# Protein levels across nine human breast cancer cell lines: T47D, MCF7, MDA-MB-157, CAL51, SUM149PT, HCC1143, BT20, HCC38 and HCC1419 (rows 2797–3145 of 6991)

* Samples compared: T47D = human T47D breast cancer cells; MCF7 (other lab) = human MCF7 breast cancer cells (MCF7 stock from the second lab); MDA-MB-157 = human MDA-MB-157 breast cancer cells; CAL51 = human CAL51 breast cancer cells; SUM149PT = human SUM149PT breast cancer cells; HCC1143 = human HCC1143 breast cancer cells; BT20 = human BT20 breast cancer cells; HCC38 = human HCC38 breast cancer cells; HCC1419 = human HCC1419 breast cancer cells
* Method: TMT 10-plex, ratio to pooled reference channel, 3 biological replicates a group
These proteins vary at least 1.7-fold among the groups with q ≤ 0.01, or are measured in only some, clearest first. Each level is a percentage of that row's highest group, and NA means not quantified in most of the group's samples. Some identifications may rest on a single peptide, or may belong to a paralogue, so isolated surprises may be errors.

Gene,T47D,MCF7 (other lab),MDA-MB-157,CAL51,SUM149PT,HCC1143,BT20,HCC38,HCC1419
TRIP13,72,43,62,57,53,66,78,100,41
CAMSAP2,67,64,100,69,66,43,69,61,42
STK16,100,67,96,50,49,70,40,60,94
SH3BP2,72,94,100,45,58,52,47,40,89
C1QBP,51,63,77,75,83,57,88,43,100
NSD1,67,100,76,39,76,74,66,55,61
BHLHE40,83,38,54,29,98,100,54,77,70
DYNLT3,38,100,96,30,72,85,93,62,30
SLC4A2,54,43,48,99,74,100,77,53,48
MCEE,100,55,53,37,36,37,36,31,80
TMA7,64,67,45,100,53,50,37,37,55
KLHDC4,74,100,40,63,86,54,83,74,53
SLC19A2,43,81,29,64,48,38,46,45,100
RRAS2,47,38,79,67,54,52,100,54,60
UBE2C,61,48,65,40,82,54,84,100,49
ADAMTS2,37,50,68,56,55,100,81,64,61
CDC34,42,44,49,100,48,46,41,45,50
RASSF8,37,57,77,75,100,79,81,71,44
C1orf226,37,100,28,65,31,50,31,34,41
PUM3,42,59,61,72,73,54,63,100,43
IDI1,100,90,66,56,61,100,41,91,57
AFAP1L1,22,25,45,21,100,91,32,31,22
VDR,100,33,37,27,50,52,62,55,55
SLC4A7,42,42,45,45,39,100,45,66,58
PLCXD1,33,32,38,100,36,40,26,25,38
AASDHPPT,71,40,63,100,59,55,79,76,40
DUSP22,100,64,61,38,45,40,37,89,54
HPCAL1,42,62,100,37,74,65,80,65,49
IRX5,96,75,29,39,33,48,36,44,100
GFOD1,32,39,36,28,52,55,100,63,42
CYB5R3,48,42,71,51,55,100,59,90,98
NAV3,38,35,100,37,75,48,44,88,60
POLA1,89,76,78,100,92,55,51,57,44
PRICKLE2,32,51,37,26,27,28,36,25,100
CCNL2,41,48,41,100,42,54,36,53,38
LAMA5,70,45,63,100,49,58,71,43,46
SMARCA2,61,75,77,39,68,56,100,59,80
FLNB,54,52,43,50,61,85,100,54,70
IMPA2,35,36,64,40,100,84,43,97,41
ZDHHC7,100,74,35,49,46,41,51,45,49
ERO1A,47,53,49,47,100,65,74,88,44
NETO2,29,48,47,90,84,79,100,95,45
SNX10,80,100,40,32,66,59,75,37,57
CYB5R1,63,57,59,38,49,42,94,49,100
NAB1,37,37,63,100,89,69,58,82,49
RTN3,55,54,43,41,43,47,52,55,100
BOLA1,59,100,42,53,38,51,33,31,45
CNNM2,59,88,64,100,45,52,39,47,99
TRIQK,43,70,38,33,36,40,36,38,100
OSBP,100,43,61,42,54,46,54,58,44
PRKCD,53,84,41,43,48,46,76,66,100
TP53BP2,42,43,82,79,100,61,89,65,44
SIX4,35,86,29,68,100,88,65,71,46
TRMT6,68,52,53,61,75,53,69,100,40
RNASEH2B,77,80,58,79,95,83,38,100,40
STX6,69,100,62,42,57,36,58,52,77
TACO1,56,100,63,47,30,50,38,51,59
ZNF608,45,33,69,100,42,45,38,39,44
EPB41L4A,55,36,31,42,36,42,50,31,100
FGD4,73,58,39,70,52,80,100,74,75
NOC3L,94,59,65,100,61,73,50,62,43
TIFA,38,60,28,42,100,36,56,36,31
ZMPSTE24,67,68,69,41,76,68,63,100,84
RRBP1,43,52,100,53,74,66,45,70,66
CSRP3,45,46,36,32,52,32,100,49,50
PRKAR1B,38,51,100,39,47,38,42,62,42
SEC23B,89,61,57,40,54,42,64,54,100
KNL1,64,57,71,82,91,91,100,76,42
PTK2B,98,48,43,37,82,78,100,59,55
ACTB,30,29,58,51,32,28,100,49,29
KIF26B,24,30,100,24,29,41,25,24,31
CD59,49,41,47,37,73,100,88,63,41
FZD6,29,53,32,49,62,68,64,68,100
SGCB,21,32,100,34,35,62,19,52,23
ZC3HAV1,43,50,67,45,51,48,59,100,46
L2HGDH,68,100,36,76,61,69,63,78,73
GOLPH3,51,57,58,43,39,61,70,49,100
FCSK,99,74,43,48,55,59,100,54,97
FKBP1A,48,46,59,41,43,64,71,100,43
PRIM1,94,81,65,100,93,78,51,68,41
EXOG,53,56,58,100,36,75,36,88,40
CDC6,67,42,62,84,100,51,58,59,34
NOL12,50,39,47,100,55,79,50,43,38
NUP210,81,85,44,96,51,93,79,100,56
ATP2B4,43,49,100,40,61,93,73,57,39
GALC,34,100,52,40,33,45,63,42,28
EMB,21,49,45,24,36,23,21,100,21
RNF19A,24,28,26,28,38,32,35,28,100
POLK,50,44,37,100,38,45,43,35,37
PTPN12,46,42,60,68,100,54,65,58,59
ZBTB33,37,65,40,62,51,62,100,44,53
CFL2,77,41,98,74,50,65,73,100,53
CNDP2,100,58,43,65,49,84,67,79,54
RASSF5,21,25,24,22,30,39,100,28,28
RTKN2,49,29,26,91,63,100,34,41,31
MUC16,25,35,28,32,49,100,41,35,38
PRKCH,92,100,32,28,43,60,47,38,64
AP1G2,49,72,38,50,52,100,68,50,63
LSS,58,86,51,47,44,78,63,45,100
LHPP,79,92,70,41,40,62,47,55,100
SLC12A7,87,55,69,47,40,95,33,100,46
SHFL,26,44,100,32,61,39,47,40,38
PFKFB2,89,42,41,47,70,100,81,63,56
HEATR3,47,42,53,60,61,61,100,99,60
PPP1R12C,41,52,100,45,42,49,53,49,60
EPHA1,64,94,35,35,51,67,66,66,100
CASP4,59,38,100,76,81,62,73,88,50
MACROH2A2,100,93,93,48,40,46,41,64,41
RNF167,39,44,77,38,63,49,58,36,100
ACTG1,36,45,93,57,74,61,62,100,35
ADCK1,100,69,50,41,39,37,40,33,90
DIAPH3,68,41,56,100,88,94,88,57,42
ARHGDIA,53,59,100,44,96,58,51,55,50
MAPK1,53,42,56,58,56,78,59,100,69
PTGES2,79,76,41,59,100,54,50,46,53
CPNE2,41,54,100,96,79,91,65,77,87
DAB1,24,20,21,100,20,29,22,19,21
ADISSP,40,83,93,76,56,73,59,100,52
PTS,62,39,59,48,55,100,82,56,42
HARS1,78,55,100,48,55,44,44,58,47
APP,60,42,86,57,100,81,87,86,87
MFAP3L,27,23,19,35,20,24,25,20,100
CPT2,88,70,66,55,66,44,45,44,100
CLIP1,52,53,53,45,63,75,100,96,92
NOTCH3,48,77,82,38,72,100,38,45,38
HSPA13,67,39,100,76,58,71,60,78,52
HIP1,100,72,98,79,67,68,40,45,53
CCDC126,100,85,67,76,41,62,73,43,77
JMJD1C,58,47,54,76,66,100,60,60,42
B4GALT1,76,36,51,44,55,50,100,41,49
ACOT13,63,62,57,67,60,41,38,56,100
TEX2,70,100,74,39,45,69,92,69,71
GTSE1,45,42,75,85,89,91,79,100,39
CHEK1,100,48,62,79,98,58,75,49,37
BLM,54,75,52,100,98,83,64,71,44
TANGO2,42,56,37,37,35,75,45,41,100
ZFTRAF1,51,42,67,32,57,65,47,32,100
MINK1,39,41,49,39,66,54,100,40,73
TMEM132A,58,41,36,40,100,33,32,43,40
CPOX,74,48,66,68,100,78,75,43,61
FOXRED2,100,59,91,44,40,83,55,65,68
GALNT14,40,38,35,53,100,74,91,69,52
PDE5A,37,70,48,73,64,100,84,49,93
RTN4RL2,32,28,68,27,100,47,34,26,34
PSPH,79,40,61,47,50,97,100,53,77
DPYSL2,43,54,88,85,100,99,50,60,41
SLC22A5,81,86,49,54,86,39,69,40,100
SLC1A3,21,20,100,49,31,51,32,27,32
VASN,36,38,100,36,27,29,58,68,38
KIF2A,65,65,65,100,43,53,47,56,47
TRMT13,48,42,40,89,78,56,45,100,49
EXO1,56,47,68,73,69,79,100,64,41
PHLDA1,47,63,44,49,56,59,100,90,33
ARID4A,44,100,40,50,50,56,49,60,39
DIP2C,49,62,100,42,35,38,35,55,57
MTCL2,65,48,65,43,55,69,58,46,100
HSD17B8,100,51,29,59,58,37,49,30,59
KATNAL1,43,43,100,49,85,80,84,86,44
CDC42EP4,99,68,100,69,51,70,43,66,89
FAM169A,64,43,52,100,45,64,33,47,63
SMARCAD1,48,46,45,100,58,50,53,65,41
ELF3,52,76,33,52,100,64,66,39,81
RNASET2,31,54,31,52,32,30,37,29,100
MMP7,11,11,13,15,77,100,18,29,22
SMEK2,65,67,42,72,84,59,100,73,52
GAA,95,86,100,40,49,69,46,64,96
USP14,44,48,62,48,100,61,73,69,77
ATAD1,100,54,78,55,65,55,43,59,49
PTPN1,43,74,72,43,51,46,75,51,100
KIAA0040,77,39,37,33,44,70,100,39,77
ATP7B,53,39,37,77,32,43,50,33,100
WDR35,89,49,68,89,41,58,57,62,100
GPR108,90,60,97,45,82,41,61,50,100
PPP1R3D,56,70,47,39,54,47,63,42,100
ST8SIA6,42,100,30,25,21,41,23,23,48
CTPS1,50,65,80,91,94,86,97,100,44
PBRM1,85,81,62,100,75,42,70,55,86
SLIT3,25,23,100,31,38,39,32,27,36
MAP2K3,41,46,51,45,87,52,100,46,58
ESF1,47,61,49,72,100,53,56,79,45
ACADVL,77,66,84,43,72,73,81,83,100
ECE1,45,52,57,49,55,100,89,62,44
YTHDF1,73,93,80,61,100,58,93,57,44
RASSF4,27,20,90,91,56,100,22,41,50
STEAP3,71,65,100,77,51,93,44,67,28
MYG1,100,63,71,49,41,47,44,46,54
PICK1,81,80,46,40,50,54,47,42,100
MCM10,54,76,95,97,80,89,53,100,39
SLC29A1,40,47,35,72,48,100,48,50,46
TUBB4B,63,70,43,54,58,50,100,56,76
KIAA1107,56,51,49,33,77,100,49,77,35
DCAF7,70,100,60,49,44,56,42,47,57
GSTZ1,98,100,97,49,42,58,43,47,72
SLC2A4RG,53,76,52,36,39,29,27,27,100
RASA1,60,62,68,50,44,100,73,97,62
FLOT1,54,66,61,42,62,58,70,69,100
APOO,100,55,91,74,82,51,51,37,85
STARD13,67,38,50,33,48,73,100,62,44
OXA1L,52,81,44,100,49,61,49,49,54
STAT6,100,38,71,73,95,98,79,82,38
B3GNT9,8,46,100,13,49,27,20,93,20
VWA8,71,71,44,89,74,54,55,64,100
CPEB4,62,33,57,55,51,59,100,45,72
DCXR,86,99,90,48,44,54,45,49,100
EIF2A,76,51,45,47,71,47,51,100,50
PCYT1A,100,54,52,40,42,57,39,54,57
TRERF1,44,62,58,36,85,100,57,47,47
MIF,68,59,53,37,45,92,48,71,100
PKD2,46,41,85,100,61,58,71,76,40
ASAP2,49,81,59,57,73,67,68,42,100
MST1R,86,37,39,32,70,85,72,100,35
FEN1,100,95,63,78,71,65,59,84,44
TCEA2,51,75,100,33,57,69,49,51,58
CASP2,67,74,68,81,42,72,100,67,59
PHB1,45,68,53,89,100,57,91,64,82
SPTSSB,41,100,24,33,25,29,30,24,34
LRPAP1,53,100,57,70,49,44,50,82,57
KIF1B,46,52,100,65,71,43,65,64,59
HMGCL,72,71,58,42,47,59,40,50,100
NIBAN2,90,75,64,44,88,83,87,87,100
GLRX,51,35,100,31,55,34,53,62,54
TMEM104,30,27,100,38,35,39,42,37,89
EARS2,99,81,61,100,55,43,57,68,82
EIF4A2,99,44,54,72,55,63,100,84,89
TUSC1,38,43,100,20,33,23,48,16,42
STK11,78,100,100,85,39,79,74,74,86
CLDN1,100,31,29,37,63,64,73,33,21
TMSB4X,100,61,64,59,46,36,27,40,34
AKR7A2,66,56,59,41,53,42,62,49,100
MATN2,30,33,100,50,41,48,38,60,37
HEMK2,91,61,68,66,52,39,51,72,100
MKNK2,42,38,26,32,30,33,31,28,100
DPP3,71,100,44,48,63,64,57,63,94
KIFC3,48,45,58,81,100,79,100,81,41
ANO8,39,46,100,34,61,54,43,34,79
RAB5C,100,56,58,46,60,41,62,71,68
BTN2A1,42,53,89,58,100,59,55,86,39
HEBP1,45,76,50,74,88,59,100,97,99
TSPO,62,40,82,46,81,100,65,78,95
ARHGEF18,67,25,100,47,65,65,39,40,60
GLB1,83,78,52,67,40,55,58,67,100
GFPT1,46,49,55,43,54,58,66,61,100
SERPINH1,79,73,53,96,100,69,81,97,44
MARK1,42,29,30,26,53,27,40,37,100
DPM1,100,75,56,58,65,53,48,42,79
RAB5IF,39,46,54,44,56,57,100,56,74
SDHAF1,26,59,46,18,30,20,20,29,100
EXT2,42,33,49,48,100,36,42,58,35
HABP4,38,50,48,100,52,61,51,52,50
FAM83G,52,69,65,35,56,71,100,71,93
RNF13,58,45,39,48,77,49,43,52,100
DPH5,49,35,47,64,53,48,38,100,47
E2F8,34,64,44,100,78,58,100,47,38
BPTF,54,100,71,55,46,50,44,46,64
TACC3,52,56,48,79,100,67,91,68,45
DLGAP4,90,57,96,42,50,78,61,71,100
NEO1,49,100,33,44,61,34,71,47,59
MAPRE2,41,37,47,70,52,72,38,100,91
FAM50A,46,64,100,49,83,51,78,48,48
LIMK2,75,39,40,45,42,59,63,36,100
MTRES1,67,100,53,53,51,35,46,47,84
KATNBL1,46,45,65,60,100,69,68,51,35
MPDU1,68,73,87,49,66,63,62,41,100
SYNJ2BP,63,66,40,41,47,42,54,51,100
GSE1,100,70,38,40,48,53,53,52,66
AGO2,53,75,44,54,71,72,68,50,100
COX18,87,60,51,73,100,46,44,37,94
PGK1,59,73,48,45,87,100,52,72,73
ZBTB24,51,58,38,100,53,63,91,39,52
PSME3,100,61,69,86,97,60,82,100,45
SLC6A15,27,25,28,24,100,68,37,57,33
AVL9,78,100,59,54,45,38,50,37,85
TRADD,53,72,55,43,100,82,84,56,43
MTMR12,58,52,60,43,45,72,70,55,100
ABTB2,53,42,39,58,92,100,77,54,46
RDH14,51,56,69,52,54,49,61,43,100
EPG5,71,49,42,49,52,74,56,100,73
AHR,44,49,88,72,100,87,47,55,41
SERAC1,42,26,39,50,36,54,46,39,100
HSCB,50,95,56,58,54,60,45,40,100
HARS2,97,69,100,44,58,45,45,45,58
CYTH3,35,30,100,41,42,71,72,37,35
NASP,57,69,75,100,84,84,63,90,44
MCRIP1,38,65,100,79,59,64,41,61,39
TPX2,52,48,62,61,90,100,72,88,46
DCUN1D1,100,62,45,43,56,59,65,64,55
LAMP2,48,69,78,43,49,87,100,78,86
STK36,86,86,84,86,37,60,53,74,100
FAM210A,45,36,58,44,100,48,52,48,46
FDXR,100,70,72,71,48,57,42,46,59
WRNIP1,71,74,61,60,100,48,44,82,71
TSFM,100,79,44,52,46,70,51,51,60
FPGS,73,82,42,80,100,69,69,84,43
UBLCP1,79,55,100,74,82,78,61,69,43
TRIM23,100,89,51,41,55,63,42,67,67
ACSF2,78,80,86,43,64,100,84,59,89
NUDT6,31,41,25,49,32,28,29,24,100
PPP1R9B,54,63,45,47,75,47,53,49,100
SLC43A1,44,34,100,64,48,52,28,30,38
ARHGAP11A,40,42,45,59,100,60,56,44,32
MAP2K1,47,49,45,46,50,52,100,44,53
CAMK1D,53,32,51,34,34,87,54,53,100
LRRC8D,46,43,47,87,100,60,86,79,55
PITRM1,54,64,77,46,50,100,51,97,61
LDHA,45,47,73,60,75,54,71,100,50
ITGA5,36,34,81,29,54,39,54,100,29
MINDY1,100,66,33,22,31,39,39,49,73
TMEM63A,76,41,53,38,84,54,66,64,100
SLC30A9,71,45,63,53,51,46,45,48,100
LMO7,58,44,63,99,100,75,72,65,86
RIF1,56,76,60,83,100,68,73,87,44
UPF3B,42,68,77,56,53,70,100,87,47
TPBG,61,100,55,46,53,44,49,42,51
KARS1,59,59,51,53,73,55,100,70,44
B3GALNT1,72,100,42,41,31,35,30,45,62
RRP1B,48,64,53,100,62,73,59,44,48
PAX6,37,35,56,79,61,59,100,38,42
UBA1,83,66,100,62,74,56,50,44,58
PEX2,100,35,59,57,39,57,47,33,83
ARL8B,62,58,70,42,58,100,71,86,85
CORO1C,46,47,73,62,56,100,81,83,46
TKT,49,63,46,100,56,66,93,54,77
DSTN,100,48,58,44,61,57,55,77,53
HSD17B10,100,84,60,53,78,46,80,53,95
DONSON,52,36,56,77,91,64,100,82,45
PRMT2,43,45,90,42,41,73,80,40,100
SHMT1,81,85,50,50,46,62,100,59,73
ATPAF2,47,82,46,61,43,46,55,41,100
HAUS2,44,48,65,70,100,50,64,55,35
ATP6V0A1,100,64,63,43,63,41,49,63,70
CLN3,36,31,25,17,83,24,18,17,100
HSPA12A,42,56,61,50,62,100,47,51,56
CCDC91,97,48,49,43,100,68,82,68,57
KIF15,71,71,57,100,53,58,58,65,43
TTC1,100,55,83,43,72,58,49,46,49
TBC1D2,54,59,56,40,85,93,100,75,69
TRAM2,49,46,89,65,54,100,65,46,57
MIOS,72,62,77,55,50,51,77,45,100
NAMPT,42,46,41,39,100,50,74,49,46
ARHGEF4,26,31,58,26,100,57,43,32,26
OSBPL2,63,88,73,46,100,49,93,56,87
SRM,55,61,100,66,61,42,43,67,61
HTT,62,69,57,50,71,45,88,54,100
ZNF318,58,52,71,68,56,100,60,43,60
GDAP2,55,55,57,37,61,56,100,66,65
ABCB10,49,41,61,68,100,42,50,42,53
MYPN,40,38,59,31,87,65,46,100,43
RP2,100,42,85,59,92,69,71,51,84
VANGL1,51,74,50,47,59,60,41,100,63